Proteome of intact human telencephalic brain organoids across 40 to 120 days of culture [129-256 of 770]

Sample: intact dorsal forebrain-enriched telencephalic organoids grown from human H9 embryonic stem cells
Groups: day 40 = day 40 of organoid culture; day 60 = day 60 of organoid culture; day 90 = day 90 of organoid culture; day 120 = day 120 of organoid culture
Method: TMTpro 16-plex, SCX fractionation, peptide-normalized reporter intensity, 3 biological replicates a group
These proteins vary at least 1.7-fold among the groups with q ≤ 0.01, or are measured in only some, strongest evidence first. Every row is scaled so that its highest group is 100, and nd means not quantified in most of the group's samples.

symbol	protein_name	day 40	day 60	day 90	day 120
ENY2	Transcription and mRNA export factor ENY2	100	66	48	41
HMGN3	High mobility group nucleosome-binding domain-containing protein 3	100	86	50	40
MCM4	DNA replication licensing factor MCM4	100	68	42	37
SULT4A1	Sulfotransferase 4A1	42	71	100	98
THY1	Thy-1 membrane glycoprotein	42	57	88	100
PHYHIP	Phytanoyl-CoA hydroxylase-interacting protein	37	85	100	93
SEMA3C	Semaphorin-3C	41	44	100	94
SLC8A1	Sodium/calcium exchanger 1	39	51	93	100
IGSF8	Immunoglobulin superfamily member 8	43	60	89	100
SRGAP2	SLIT-ROBO Rho GTPase-activating protein 2	41	52	100	73
EPB41	Protein 4.1	100	61	47	41
CLVS2	Clavesin-2	42	67	86	100
ZBTB18	Zinc finger and BTB domain-containing protein 18	37	84	100	67
SYN3	Synapsin-3	34	78	100	68
ALCAM	CD166 antigen	36	39	67	100
MAD2L1	Mitotic spindle assembly checkpoint protein MAD2A	100	69	50	47
GFOD1	Glucose-fructose oxidoreductase domain-containing protein 1	43	67	100	100
DCLK1	Serine/threonine-protein kinase DCLK1	37	55	100	100
STX1B	Syntaxin-1B	40	63	100	95
REEP1	Receptor expression-enhancing protein 1	33	65	100	77
SLC1A2	Excitatory amino acid transporter 2	38	64	100	86
PACSIN1	Protein kinase C and casein kinase substrate in neurons protein 1	33	49	83	100
DNAJC9	DnaJ homolog subfamily C member 9	100	63	44	43
SYT1	Synaptotagmin-1	44	74	100	100
NUSAP1	Nucleolar and spindle-associated protein 1	100	60	38	39
GNB4	Guanine nucleotide-binding protein subunit beta-4	42	54	88	100
LIPG	Endothelial lipase	40	79	100	97
HSPA12A	Heat shock 70 kDa protein 12A	37	44	80	100
HMGN5	High mobility group nucleosome-binding domain-containing protein 5	100	83	47	37
ST3GAL6	Type 2 lactosamine alpha-2,3-sialyltransferase	37	42	62	100
CIR1	Corepressor interacting with RBPJ 1	100	81	54	41
INA	Alpha-internexin	34	33	80	100
CORO2B	Coronin-2B	39	90	100	99
TTC9	Tetratricopeptide repeat protein 9A	44	56	100	94
RAB22A	Ras-related protein Rab-22A	43	63	83	100
NCAN	Neurocan core protein	36	49	72	100
UBE2C	Ubiquitin-conjugating enzyme E2 C	100	64	39	41
PDE1C	Dual specificity calcium/calmodulin-dependent 3',5'-cyclic nucleotide phosphodiesterase 1C	45	59	100	94
NFIB	Nuclear factor 1 B-type	40	100	97	72
NBEA	Neurobeachin	43	72	100	84
PRRT2	Proline-rich transmembrane protein 2	38	61	100	96
KIF15	Kinesin-like protein KIF15	100	66	49	46
IGF2BP1	Insulin-like growth factor 2 mRNA-binding protein 1	100	72	47	44
RAB3A	Ras-related protein Rab-3A	40	70	100	99
CRB2	Protein crumbs homolog 2	100	56	40	40
HTRA1	Serine protease HTRA1	33	37	55	100
BASP1	Brain acid soluble protein 1	42	67	99	100
SYN2	Synapsin-2	43	72	88	100
STXBP1	Syntaxin-binding protein 1	44	66	99	100
HMGB3	High mobility group protein B3	100	73	50	44
CDK12	Cyclin-dependent kinase 12	100	74	55	45
NDC80	Kinetochore protein NDC80 homolog	100	62	40	45
PLPPR4	Phospholipid phosphatase-related protein type 4	40	50	100	85
TMSB15A	Thymosin beta-15A	100	80	54	45
HK1	Hexokinase-1	45	54	96	100
ATL1	Atlastin-1	45	62	89	100
NT5DC3	5'-nucleotidase domain-containing protein 3	45	51	84	100
EPB41L3	Band 4.1-like protein 3	39	91	100	97
DUT	Deoxyuridine 5'-triphosphate nucleotidohydrolase, mitochondrial	100	65	45	45
CAPN5	Calpain-5	45	54	81	100
HELLS	Lymphoid-specific helicase	100	64	47	48
TMEM164	Transmembrane protein 164	100	41	36	55
IDH3G	Isocitrate dehydrogenase [NAD] subunit gamma, mitochondrial	47	69	98	100
PRKAR2B	cAMP-dependent protein kinase type II-beta regulatory subunit	44	55	100	93
UHRF1	E3 ubiquitin-protein ligase UHRF1	100	70	57	38
NOP16	Nucleolar protein 16	100	74	61	45
RAB23	Ras-related protein Rab-23	46	63	84	100
PDE2A	cGMP-dependent 3',5'-cyclic phosphodiesterase	45	97	100	76
KIF4A	Chromosome-associated kinesin KIF4A	100	67	47	49
RGS17	Regulator of G-protein signaling 17	46	62	93	100
PTMA	Prothymosin alpha	100	68	47	44
LHX2	LIM/homeobox protein Lhx2	100	74	60	50
SV2A	Synaptic vesicle glycoprotein 2A	42	73	94	100
CACNA2D1	Voltage-dependent calcium channel subunit alpha-2/delta-1	44	49	82	100
PSD	PH and SEC7 domain-containing protein 1	42	54	93	100
GNA11	Guanine nucleotide-binding protein subunit alpha-11	47	67	92	100
C2CD2L	Phospholipid transfer protein C2CD2L	46	70	100	97
RSPO2	R-spondin-2	100	39	31	31
GRIA3	Glutamate receptor 3	41	84	100	85
DNM3	Dynamin-3	44	55	100	97
SYNGAP1	Ras/Rap GTPase-activating protein SynGAP	43	53	99	100
PMF1	Polyamine-modulated factor 1	100	74	49	48
LGALS1	Galectin-1	19	53	51	100
XKR4	XK-related protein 4	44	53	85	100
SEPTIN5	Septin-5	45	75	100	99
PIN4	Peptidyl-prolyl cis-trans isomerase NIMA-interacting 4	100	63	46	48
AP3B2	AP-3 complex subunit beta-2	46	66	95	100
JPT2	Jupiter microtubule associated homolog 2	100	65	54	47
DIRAS2	GTP-binding protein Di-Ras2	43	68	100	99
CEND1	Cell cycle exit and neuronal differentiation protein 1	45	63	97	100
LRRTM2	Leucine-rich repeat transmembrane neuronal protein 2	44	78	100	98
TCF3	Transcription factor E2-alpha	100	79	45	42
KNOP1	Lysine-rich nucleolar protein 1	100	73	57	46
SEMA3A	Semaphorin-3A	42	53	100	89
PLEKHO1	Pleckstrin homology domain-containing family O member 1	42	59	88	100
DNAJC5	DnaJ homolog subfamily C member 5	46	61	91	100
CDC20	Cell division cycle protein 20 homolog	100	70	49	43
TMEM35A	Novel acetylcholine receptor chaperone	43	68	95	100
ATP6V0D1	V-type proton ATPase subunit d 1	48	68	92	100
SEPTIN4	Septin-4	44	69	98	100
GRIK3	Glutamate receptor ionotropic, kainate 3	40	70	100	74
PLXND1	Plexin-D1	40	71	80	100
TIMP3	Metalloproteinase inhibitor 3	40	58	77	100
UBE2G1	Ubiquitin-conjugating enzyme E2 G1	100	90	70	48
TYMS	Thymidylate synthase	100	62	47	50
MAPT	Microtubule-associated protein tau	38	53	100	92
CHD7	Chromodomain-helicase-DNA-binding protein 7	100	69	48	52
AFAP1	Actin filament-associated protein 1	41	68	100	72
CHTOP	Chromatin target of PRMT1 protein	100	72	58	46
GPC4	Glypican-4	100	85	51	40
NDRG1	Protein NDRG1	46	48	100	88
NIPSNAP3A	Protein NipSnap homolog 3A	49	70	98	100
FBXO6	F-box only protein 6	42	56	90	100
MYO5A	Unconventional myosin-Va	45	66	100	95
WBP4	WW domain-binding protein 4	100	75	52	49
DACH1	Dachshund homolog 1	100	70	49	49
TNR	Tenascin-R	41	61	80	100
IDI1	Isopentenyl-diphosphate Delta-isomerase 1	100	89	70	49
SPAG7	Sperm-associated antigen 7	100	71	54	46
NFIC	Nuclear factor 1 C-type	42	77	95	100
DACT1	Dapper homolog 1	44	100	88	61
SERBP1	SERPINE1 mRNA-binding protein 1	100	72	58	47
CAMK4	Calcium/calmodulin-dependent protein kinase type IV	46	72	100	83
IDS	Iduronate 2-sulfatase	45	62	85	100
SMOC1	SPARC-related modular calcium-binding protein 1	32	39	47	100
ACOX1	Peroxisomal acyl-coenzyme A oxidase 1	49	72	88	100
CDK1	Cyclin-dependent kinase 1	100	65	52	49
TMPO	Lamina-associated polypeptide 2, isoform alpha	100	74	54	50